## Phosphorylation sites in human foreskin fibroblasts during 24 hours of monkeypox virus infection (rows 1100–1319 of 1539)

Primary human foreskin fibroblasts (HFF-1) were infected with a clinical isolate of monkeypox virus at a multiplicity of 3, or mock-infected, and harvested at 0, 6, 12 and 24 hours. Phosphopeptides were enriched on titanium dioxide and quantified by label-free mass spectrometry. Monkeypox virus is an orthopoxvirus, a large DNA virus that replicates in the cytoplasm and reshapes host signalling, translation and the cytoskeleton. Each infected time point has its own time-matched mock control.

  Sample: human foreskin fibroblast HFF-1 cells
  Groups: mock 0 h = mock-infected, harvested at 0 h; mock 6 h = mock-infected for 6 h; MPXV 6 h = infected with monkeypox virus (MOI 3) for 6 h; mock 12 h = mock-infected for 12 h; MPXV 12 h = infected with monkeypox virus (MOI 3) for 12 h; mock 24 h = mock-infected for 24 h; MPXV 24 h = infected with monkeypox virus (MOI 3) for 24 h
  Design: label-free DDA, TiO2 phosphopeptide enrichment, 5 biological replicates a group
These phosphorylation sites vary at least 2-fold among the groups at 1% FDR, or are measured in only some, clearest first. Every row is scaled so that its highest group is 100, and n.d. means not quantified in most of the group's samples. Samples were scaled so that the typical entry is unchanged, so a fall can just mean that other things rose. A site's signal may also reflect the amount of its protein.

gene_name	site	accession	description	mock 0 h	mock 6 h	MPXV 6 h	mock 12 h	MPXV 12 h	mock 24 h	MPXV 24 h
FNBP1L	S488	Q5T0N5	Formin-binding protein 1-like	48	n.d.	75	n.d.	100	20	n.d.
C2CD5	S661	Q86YS7	C2 domain-containing protein 5	n.d.	22	n.d.	n.d.	n.d.	100	77
SRRM2	S950	Q9UQ35	Serine/arginine repetitive matrix protein 2	100	83	81	50	65	49	42
MAP7D1	S125	Q3KQU3	MAP7 domain-containing protein 1	51	39	44	78	55	100	62
AAK1	S618	Q2M2I8	AP2-associated protein kinase 1	37	55	37	51	60	59	100
WEE1	S165 and/or T173	P30291	Wee1-like protein kinase	47	72	57	100	91	74	55
SMTN	S277	P53814	Smoothelin	42	61	100	65	51	38	n.d.
CTNNA1/CTNNA2	S655	P35221	Catenin alpha-1	75	76	100	74	94	93	35
SLC20A1	S417	Q8WUM9	Sodium-dependent phosphate transporter 1	66	n.d.	89	52	100	41	69
DCP1A	S523	Q9NPI6	mRNA-decapping enzyme 1A	64	91	45	100	49	93	76
CEP170	S1160	Q5SW79	Centrosomal protein of 170 kDa	43	47	89	47	100	44	65
FLNC	S2233	Q14315	Filamin-C	61	53	83	49	97	49	100
SH3PXD2A	S1052	Q5TCZ1	SH3 and PX domain-containing protein 2A	64	66	69	61	100	67	37
PRRC2A	S342	P48634	Protein PRRC2A	100	43	44	47	94	61	35
MIB2	S251	Q96AX9	E3 ubiquitin-protein ligase MIB2	53	48	100	48	82	55	39
AHNAK	S5110	Q09666	Neuroblast differentiation-associated protein AHNAK	48	55	100	48	96	52	95
ZFP36L1	S92	Q07352	mRNA decay activator protein ZFP36L1	43	50	100	n.d.	96	37	79
SLC16A1	S498	P53985	Monocarboxylate transporter 1	n.d.	56	56	56	72	46	100
ARFGAP2	S368	Q8N6H7	ADP-ribosylation factor GTPase-activating protein 2	58	46	69	56	89	n.d.	100
TNS1	S746	Q9HBL0	Tensin-1	49	57	100	n.d.	76	45	n.d.
ZRANB2	S181	O95218	Zinc finger Ran-binding domain-containing protein 2	52	96	96	94	75	100	44
CTR9	T925	Q6PD62	RNA polymerase-associated protein CTR9 homolog	26	n.d.	100	n.d.	n.d.	n.d.	n.d.
FMN2	S436	Q9NZ56	Formin-2	51	63	75	97	36	100	n.d.
LRP1	S4520 and/or S4523	Q07954	Prolow-density lipoprotein receptor-related protein 1	46	80	43	50	80	100	57
GIGYF2	S30	Q6Y7W6	GRB10-interacting GYF protein 2	95	72	100	82	85	41	58
MAP1B	S1208	P46821	Microtubule-associated protein 1B	47	51	69	60	65	50	100
SLC4A4	S257	Q9Y6R1	Electrogenic sodium bicarbonate cotransporter 1	56	51	69	49	68	35	100
PEAK1	S659 and/or S662	Q9H792	Inactive tyrosine-protein kinase PEAK1	82	n.d.	48	100	n.d.	79	n.d.
PHLDB1	T477	Q86UU1	Pleckstrin homology-like domain family B member 1	100	n.d.	n.d.	89	n.d.	n.d.	39
CDK12	S332	Q9NYV4	Cyclin-dependent kinase 12	100	84	80	74	71	66	46
WASF2	S308	Q9Y6W5	Actin-binding protein WASF2	49	50	82	49	100	46	69
PRKD1	S208	Q15139	Serine/threonine-protein kinase D1	94	65	100	68	73	50	39
EMD	S171	P50402	Emerin	91	81	85	84	76	100	38
CDC5L	T442	Q99459	Cell division cycle 5-like protein	47	61	67	56	84	83	100
VIM	S5	P08670	Vimentin	62	100	45	85	51	76	55
NCOA7	S89	Q8NI08	Nuclear receptor coactivator 7	67	65	100	64	73	45	n.d.
TNS1	T1370	Q9HBL0	Tensin-1	42	97	69	81	42	100	n.d.
LARP1	T785 and/or T788	Q6PKG0	La-related protein 1	83	88	64	87	100	97	47
DNAJC6	S658	O75061	Auxilin	67	59	70	47	82	37	100
CDK1/CDK2/CDK3	T14 and/or Y15	P06493	Cyclin-dependent kinase 1	39	75	100	72	88	65	83
DENND2B	T364	P78524	DENN domain-containing protein 2B	46	55	44	69	74	100	91
SUN2	S12	Q9UH99	SUN domain-containing protein 2	97	82	98	52	100	45	86
TGFB1I1	Y60	O43294	Transforming growth factor beta-1-induced transcript 1 protein	61	90	63	83	42	100	n.d.
WIZ	S1146	O95785	Protein Wiz	n.d.	44	100	n.d.	59	40	n.d.
PDS5B	S1182	Q9NTI5	Sister chromatid cohesion protein PDS5 homolog B	65	60	80	47	96	47	100
USP34	S3358 and/or S3359	Q70CQ2	Ubiquitin carboxyl-terminal hydrolase 34	45	50	61	48	70	52	100
DCBLD1	S635	Q8N8Z6	Discoidin, CUB and LCCL domain-containing protein 1	100	69	52	n.d.	n.d.	38	n.d.
JMJD1C	S379	Q15652	Probable JmjC domain-containing histone demethylation protein 2C	n.d.	n.d.	n.d.	n.d.	48	n.d.	100
MAP1B	S992	P46821	Microtubule-associated protein 1B	51	48	69	46	89	55	100
NCKAP5L	S498	Q9HCH0	Nck-associated protein 5-like	92	100	55	47	n.d.	72	n.d.
RETREG3	S320	Q86VR2	Reticulophagy regulator 3	100	28	n.d.	n.d.	n.d.	n.d.	n.d.
WDR75	S782	Q8IWA0	WD repeat-containing protein 75	85	100	51	n.d.	n.d.	n.d.	n.d.
NES	S358	P48681	Nestin	38	53	51	42	82	40	100
IGF2R	S2409	P11717	Cation-independent mannose-6-phosphate receptor	98	60	96	100	46	39	44
PRRC2A	S350	P48634	Protein PRRC2A	100	43	44	47	94	62	36
MDFIC	S146	Q9P1T7	MyoD family inhibitor domain-containing protein	100	80	63	74	44	57	n.d.
EEA1	S356 and/or S359	Q15075	Early endosome antigen 1	n.d.	52	45	100	78	99	92
CEP170	S1059	Q5SW79	Centrosomal protein of 170 kDa	100	50	64	54	57	37	n.d.
CHERP	S813	Q8IWX8	Calcium homeostasis endoplasmic reticulum protein	100	82	61	35	n.d.	n.d.	n.d.
NAA10	S213 and/or S216	P41227	N-alpha-acetyltransferase 10	n.d.	44	44	44	44	42	100
NEXN	S569	Q0ZGT2	Nexilin	59	56	36	82	61	100	n.d.
FANCD2	S1412	Q9BXW9	Fanconi anemia group D2 protein	56	62	55	90	63	100	48
TRA2B	S2	P62995	Transformer-2 protein homolog beta	52	52	39	61	57	68	100
COBLL1	S1070	Q53SF7	Cordon-bleu protein-like 1	68	60	100	44	72	51	49
CAV1	S37	Q03135	Caveolin-1	72	65	74	99	63	100	40
PPP2R5D	S89 and/or S90	Q14738	Serine/threonine-protein phosphatase 2A 56 kDa regulatory subunit delta isoform	79	82	100	50	82	50	84
LTBP1	S1414	Q14766	Latent-transforming growth factor beta-binding protein 1	100	n.d.	42	58	n.d.	57	40
RICTOR	S1385 and/or S1388	Q6R327	Rapamycin-insensitive companion of mTOR	100	88	43	93	n.d.	53	n.d.
WNK4	S1217	Q96J92	Serine/threonine-protein kinase WNK4	57	52	100	43	61	43	42
PTK2	S910	Q05397	Focal adhesion kinase 1	38	n.d.	50	n.d.	83	n.d.	100
BASP1	S172 and/or S176	P80723	Brain acid soluble protein 1	61	64	43	59	69	59	100
AFDN	S1173	P55196	Afadin	65	79	42	77	57	100	65
BCL9L	S947	Q86UU0	B-cell CLL/lymphoma 9-like protein	100	90	96	64	64	45	38
RBM15B	S265 and/or S267	Q8NDT2	Putative RNA-binding protein 15B	100	81	81	70	56	44	51
RRP9	S51	O43818	U3 small nucleolar RNA-interacting protein 2	n.d.	100	44	n.d.	n.d.	n.d.	n.d.
ARHGEF12	S341	Q9NZN5	Rho guanine nucleotide exchange factor 12	28	n.d.	39	n.d.	65	22	100
RGPD1/RGPD2/RANBP2/…	S1002	P0DJD0	RANBP2-like and GRIP domain-containing protein 1	n.d.	52	50	50	82	100	n.d.
LIMCH1	S231	Q9UPQ0	LIM and calponin homology domains-containing protein 1	52	44	52	52	68	n.d.	100
TIMELESS	S1173	Q9UNS1	Protein timeless homolog	69	87	90	76	84	100	44
MYCBP2	S2787	O75592	E3 ubiquitin-protein ligase MYCBP2	100	97	74	87	41	89	n.d.
ARHGAP31	S1178	Q2M1Z3	Rho GTPase-activating protein 31	n.d.	41	n.d.	n.d.	100	n.d.	n.d.
PIMREG	S131	Q9BSJ6	Protein PIMREG	38	65	54	54	100	57	79
CARHSP1	S32	Q9Y2V2	Calcium-regulated heat-stable protein 1	84	100	41	57	76	77	69
NES	S680	P48681	Nestin	69	53	100	53	86	46	67
PML	S512	P29590	Protein PML	n.d.	n.d.	97	n.d.	100	n.d.	55
TCF20	S1322	Q9UGU0	Transcription factor 20	53	50	68	55	77	69	100
JUN/JUND	S73	P05412	Transcription factor Jun	56	52	82	48	100	49	80
SLAIN2	S315	Q9P270	SLAIN motif-containing protein 2	75	n.d.	100	n.d.	39	n.d.	n.d.
CARHSP1	S30	Q9Y2V2	Calcium-regulated heat-stable protein 1	85	100	41	57	76	78	70
DPYSL3	T514	Q14195	Dihydropyrimidinase-related protein 3	91	44	49	85	95	100	78
SEPTIN7	S334	Q16181	Septin-7	44	45	66	n.d.	62	n.d.	100
ANLN	S182	Q9NQW6	Anillin	n.d.	75	50	81	68	100	86
MICALL2	S726	Q8IY33	MICAL-like protein 2	86	91	83	48	100	n.d.	n.d.
TP53BP1	S1068	Q12888	TP53-binding protein 1	58	45	100	60	50	47	59
HOMER3	S256	Q9NSC5	Homer protein homolog 3	53	40	50	62	57	84	100
AKAP17A	S537	Q02040	A-kinase anchor protein 17A	n.d.	45	95	58	75	100	79
NIBAN2	S692	Q96TA1	Protein Niban 2	49	67	88	51	100	39	87
LIMCH1	S523	Q9UPQ0	LIM and calponin homology domains-containing protein 1	41	74	100	92	67	79	n.d.
MAP1B	S1252	P46821	Microtubule-associated protein 1B	66	77	50	100	n.d.	90	40
EPB41L1	S461 and/or S466	Q9H4G0	Band 4.1-like protein 1	51	46	n.d.	70	n.d.	100	n.d.
ASAP1	S717	Q9ULH1	Arf-GAP with SH3 domain, ANK repeat and PH domain-containing protein 1	39	64	66	56	72	67	100
PSIP1	T122	O75475	PC4 and SFRS1-interacting protein	41	60	56	77	59	63	100
FRMD4A	S694	Q9P2Q2	FERM domain-containing protein 4A	41	67	n.d.	n.d.	100	n.d.	n.d.
NEDD4L	S479 and/or S483	Q96PU5	E3 ubiquitin-protein ligase NEDD4-like	81	78	45	100	70	99	95
VIM	T3	P08670	Vimentin	18	41	19	31	n.d.	100	n.d.
RB1	S807 and/or S811	P06400	Retinoblastoma-associated protein	65	79	86	81	100	53	46
MSL3	T405	Q8N5Y2	MSL complex subunit 3	53	64	57	50	83	64	100
SRRM2	S1842 and/or T1844	Q9UQ35	Serine/arginine repetitive matrix protein 2	n.d.	32	n.d.	n.d.	n.d.	n.d.	100
TGFB1I1	S192	O43294	Transforming growth factor beta-1-induced transcript 1 protein	84	100	87	93	82	93	50
SPECC1L	S384	Q69YQ0	Cytospin-A	100	71	95	59	53	46	54
TNS1	T900	Q9HBL0	Tensin-1	100	67	54	41	n.d.	43	n.d.
SEPTIN7	T426	Q16181	Septin-7	56	44	81	76	100	55	90
FXR1	S406	P51114	RNA-binding protein FXR1	n.d.	42	n.d.	n.d.	n.d.	50	100
CIC	T2317	Q96RK0	Protein capicua homolog	n.d.	21	n.d.	28	100	27	n.d.
ZC3H4	S1269	Q9UPT8	Zinc finger CCCH domain-containing protein 4	69	70	41	86	66	100	69
TBX2	S342	Q13207	T-box transcription factor TBX2	94	100	72	95	82	72	41
LRRFIP1	S565	Q32MZ4	Leucine-rich repeat flightless-interacting protein 1	39	33	n.d.	n.d.	100	82	n.d.
STK10	T952	O94804	Serine/threonine-protein kinase 10	69	85	96	56	100	45	100
ARHGAP24	T452 and/or S456	Q8N264	Rho GTPase-activating protein 24	100	87	55	95	41	n.d.	n.d.
CDK14	S95	O94921	Cyclin-dependent kinase 14	98	49	74	n.d.	100	50	n.d.
GPHN	S188	Q9NQX3	Gephyrin	87	61	100	68	66	41	n.d.
RIF1	S2196	Q5UIP0	Telomere-associated protein RIF1	67	100	77	89	63	79	43
CLIP2	S207	Q9UDT6	CAP-Gly domain-containing linker protein 2	57	49	58	57	68	56	100
APBB2	S409	Q92870	Amyloid beta precursor protein binding family B member 2	100	98	81	90	47	50	n.d.
SZRD1	S39	Q7Z422	SUZ RNA-binding domain-containing	89	57	96	100	66	58	47
BRD1	S1052	O95696	Bromodomain-containing protein 1	100	81	65	38	n.d.	n.d.	n.d.
RECQL5	S488 and/or S491	O94762	ATP-dependent DNA helicase Q5	92	100	78	87	47	88	n.d.
PRKD2	S198	Q9BZL6	Serine/threonine-protein kinase D2	47	26	83	n.d.	100	n.d.	n.d.
MCRIP1	S21	C9JLW8	Mapk-regulated corepressor-interacting protein 1	65	65	68	47	97	55	100
OXR1	S204	Q8N573	Oxidation resistance protein 1	46	40	100	n.d.	n.d.	n.d.	n.d.
SERINC1	S364	Q9NRX5	Serine incorporator 1	44	51	79	59	74	100	72
LUC7L3	S431	O95232	Luc7-like protein 3	45	n.d.	n.d.	79	55	75	100
NES	S891	P48681	Nestin	n.d.	n.d.	n.d.	n.d.	45	n.d.	100
ACIN1	S208	Q9UKV3	Apoptotic chromatin condensation inducer in the nucleus	53	n.d.	86	65	85	47	100
PARG	T199	Q86W56	Poly(ADP-ribose) glycohydrolase	100	93	85	83	73	72	43
SNIP1	S74 and/or S76	Q8TAD8	Smad nuclear-interacting protein 1	58	100	48	47	88	93	84
PRRC2C	T1265 and/or T1267	Q9Y520	Protein PRRC2C	100	60	62	47	80	42	49
CDC5L	T438	Q99459	Cell division cycle 5-like protein	49	61	67	56	84	83	100
SNRNP70	S410	P08621	U1 small nuclear ribonucleoprotein 70 kDa	43	42	75	n.d.	67	49	100
TBX2	S336	Q13207	T-box transcription factor TBX2	94	100	72	95	82	62	41
ATXN2L	T632	Q8WWM7	Ataxin-2-like protein	33	21	44	100	n.d.	n.d.	n.d.
CSRP1	S192	P21291	Cysteine and glycine-rich protein 1	66	44	56	50	62	45	100
PPP1R12A	S695	O14974	Protein phosphatase 1 regulatory subunit 12A	46	50	100	n.d.	n.d.	n.d.	n.d.
TRIP12	S991	Q14669	E3 ubiquitin-protein ligase TRIP12	50	69	51	68	54	63	100
ARHGAP23	S623	Q9P227	Rho GTPase-activating protein 23	100	66	83	70	68	82	46
DNAJB6	S277	O75190	DnaJ homolog subfamily B member 6	48	n.d.	63	n.d.	100	49	n.d.
SERBP1	S234	Q8NC51	SERPINE1 mRNA-binding protein 1	64	51	73	47	88	53	100
WDR75	S779	Q8IWA0	WD repeat-containing protein 75	85	100	51	n.d.	n.d.	n.d.	n.d.
SNAP23	S5	O00161	Synaptosomal-associated protein 23	54	47	47	68	63	55	100
MAGI2	S946 and/or T947	Q86UL8	Membrane-associated guanylate kinase, WW and PDZ domain-containing protein 2	46	53	48	100	n.d.	80	n.d.
MIA3	S1906	Q5JRA6	Transport and Golgi organization protein 1 homolog	49	49	73	55	70	84	100
MAP1B	S995	P46821	Microtubule-associated protein 1B	53	49	70	48	92	58	100
SRRM2	S992	Q9UQ35	Serine/arginine repetitive matrix protein 2	51	46	47	84	69	99	100
SIMC1	S646	Q8NDZ2	SUMO-interacting motif-containing protein 1	76	69	85	43	100	48	75
FRMD4A	T906 and/or S908	Q9P2Q2	FERM domain-containing protein 4A	n.d.	64	87	48	100	43	65
OTUD4	S1024	Q01804	OTU domain-containing protein 4	100	70	48	47	n.d.	25	n.d.
AHNAK	S5841	Q09666	Neuroblast differentiation-associated protein AHNAK	100	60	75	62	79	75	44
CEP170	S838	Q5SW79	Centrosomal protein of 170 kDa	54	47	83	57	75	64	100
HLA-A	S356	P04439	HLA class I histocompatibility antigen, A alpha chain	44	93	75	82	94	100	92
SZRD1	S37	Q7Z422	SUZ RNA-binding domain-containing	86	49	74	100	54	52	n.d.
GBF1	S1319	Q92538	Golgi-specific brefeldin A-resistance guanine nucleotide exchange factor 1	100	87	90	88	93	95	49
CTNND1	S864	O60716	Catenin delta-1	29	n.d.	100	n.d.	n.d.	n.d.	n.d.
RGCC	S91	Q9H4X1	Regulator of cell cycle RGCC	54	48	45	75	54	100	n.d.
ARHGEF10	S1289	O15013	Rho guanine nucleotide exchange factor 10	47	46	59	69	90	82	100
VPS26B	S304	Q4G0F5	Vacuolar protein sorting-associated protein 26B	55	n.d.	93	44	100	n.d.	72
SUDS3	S236	Q9H7L9	Sin3 histone deacetylase corepressor complex component SDS3	n.d.	17	54	92	100	n.d.	n.d.
PDS5B	S1166	Q9NTI5	Sister chromatid cohesion protein PDS5 homolog B	45	48	51	53	58	63	100
ARNT	S77	P27540	Aryl hydrocarbon receptor nuclear translocator	88	92	84	99	67	100	47
GIPC1	T238 and/or T242	O14908	PDZ domain-containing protein GIPC1	67	65	72	74	100	72	43
RAI14	S300	Q9P0K7	Ankycorbin	n.d.	93	92	n.d.	100	49	n.d.
PRAG1	S740	Q86YV5	Inactive tyrosine-protein kinase PRAG1	64	75	100	56	68	48	n.d.
SSH1	S515 and/or S521	Q8WYL5	Protein phosphatase Slingshot homolog 1	n.d.	46	n.d.	n.d.	94	n.d.	100
NES	S790	P48681	Nestin	n.d.	n.d.	46	n.d.	49	n.d.	100
C2CD2	S649	Q9Y426	C2 domain-containing protein 2	100	92	72	90	50	68	53
PPIG	S544	Q13427	Peptidyl-prolyl cis-trans isomerase G	79	59	100	70	48	49	45
TRA2B	S87	P62995	Transformer-2 protein homolog beta	99	81	100	45	85	56	52
RABEP1	S407	Q15276	Rab GTPase-binding effector protein 1	55	60	46	60	78	85	100
SZRD1	S107	Q7Z422	SUZ RNA-binding domain-containing	n.d.	n.d.	61	n.d.	46	n.d.	100
EIF1AD	S155 and/or S159	Q8N9N8	Probable RNA-binding protein EIF1AD	70	n.d.	47	50	76	82	100
GBF1	S1785	Q92538	Golgi-specific brefeldin A-resistance guanine nucleotide exchange factor 1	n.d.	n.d.	62	n.d.	67	n.d.	100
MDN1	S4538	Q9NU22	Midasin	50	52	51	51	n.d.	n.d.	100
MTSS2	S456	Q765P7	Protein MTSS 2	50	46	100	n.d.	71	n.d.	n.d.
TBC1D9B	S1238	Q66K14	TBC1 domain family member 9B	45	52	60	n.d.	100	n.d.	n.d.
AHNAK	S5749	Q09666	Neuroblast differentiation-associated protein AHNAK	96	49	78	100	47	81	54
CHMP2B	S199	Q9UQN3	Charged multivesicular body protein 2b	60	48	52	54	64	60	100
PPIG	S546	Q13427	Peptidyl-prolyl cis-trans isomerase G	79	59	100	n.d.	54	49	45
RBBP6	S768	Q7Z6E9	E3 ubiquitin-protein ligase RBBP6	100	70	n.d.	49	86	50	n.d.
NPR2	S526	P20594	Atrial natriuretic peptide receptor 2	67	72	50	94	64	100	50
GSE1	S826 and/or S828	Q14687	Genetic suppressor element 1	94	84	67	80	55	100	46
ARID1A	S363	O14497	AT-rich interactive domain-containing protein 1A	56	46	100	55	88	68	n.d.
PRRX2	S91	Q99811	Paired mesoderm homeobox protein 2	71	75	45	100	n.d.	87	n.d.
YBX3	S34	P16989	Y-box-binding protein 3	n.d.	n.d.	75	49	n.d.	n.d.	100
CPSF7	T203	Q8N684	Cleavage and polyadenylation specificity factor subunit 7	48	n.d.	47	69	64	100	n.d.
PARN	S557	O95453	Poly(A)-specific ribonuclease PARN	63	59	79	47	97	50	100
SASH1	S90	O94885	SAM and SH3 domain-containing protein 1	50	48	100	47	80	n.d.	47
LIMA1	S365	Q9UHB6	LIM domain and actin-binding protein 1	21	n.d.	100	n.d.	n.d.	n.d.	n.d.
VIM	S34	P08670	Vimentin	74	85	60	100	50	82	46
GPHN	S194	Q9NQX3	Gephyrin	87	49	100	68	66	46	n.d.
PHF6	S145	Q8IWS0	PHD finger protein 6	55	100	93	76	n.d.	61	n.d.
PPP1R3D	S77	O95685	Protein phosphatase 1 regulatory subunit 3D	100	65	63	63	49	55	51
UCHL3	S130	P15374	Ubiquitin carboxyl-terminal hydrolase isozyme L3	48	64	n.d.	78	n.d.	66	100
GSK3A	S21	P49840	Glycogen synthase kinase-3 alpha	n.d.	n.d.	n.d.	46	n.d.	n.d.	100
SRRM1	S526	Q8IYB3	Serine/arginine repetitive matrix protein 1	100	47	n.d.	n.d.	n.d.	n.d.	n.d.
NDC80	S69	O14777	Kinetochore protein NDC80 homolog	48	100	75	58	n.d.	66	n.d.
MYCBP2	S2687	O75592	E3 ubiquitin-protein ligase MYCBP2	60	53	100	40	75	n.d.	n.d.
SRSF10	S131	O75494	Serine/arginine-rich splicing factor 10	100	73	66	58	79	60	49
HDGF	T200	P51858	Hepatoma-derived growth factor	48	78	55	61	63	100	58
SRSF10	S133	O75494	Serine/arginine-rich splicing factor 10	100	73	66	58	79	60	49
JUND	S259	P17535	Transcription factor JunD	100	43	83	61	n.d.	n.d.	n.d.
MTX3	S311	Q5HYI7	Metaxin-3	n.d.	48	92	64	n.d.	n.d.	100
TTYH3	S522	Q9C0H2	Protein tweety homolog 3	58	94	n.d.	n.d.	n.d.	100	34
SEC62	T343	Q99442	Translocation protein SEC62	50	n.d.	n.d.	n.d.	100	66	n.d.
SNUPN	S350	O95149	Snurportin-1	n.d.	48	n.d.	87	n.d.	69	100
SASH1	S1028	O94885	SAM and SH3 domain-containing protein 1	n.d.	55	74	n.d.	75	n.d.	100
RALBP1	S48	Q15311	RalA-binding protein 1	100	39	51	57	n.d.	36	n.d.
VIM	S7	P08670	Vimentin	n.d.	69	30	n.d.	n.d.	100	n.d.
EEF1D	S133	P29692	Elongation factor 1-delta	76	77	61	100	55	89	49
WWTR1	S69	Q9GZV5	WW domain-containing transcription regulator protein 1	100	40	82	n.d.	n.d.	n.d.	n.d.
MEX3D	S506	Q86XN8	RNA-binding protein MEX3D	80	61	85	63	100	49	56
RIN1	S337	Q13671	Ras and Rab interactor 1	100	74	41	n.d.	n.d.	65	n.d.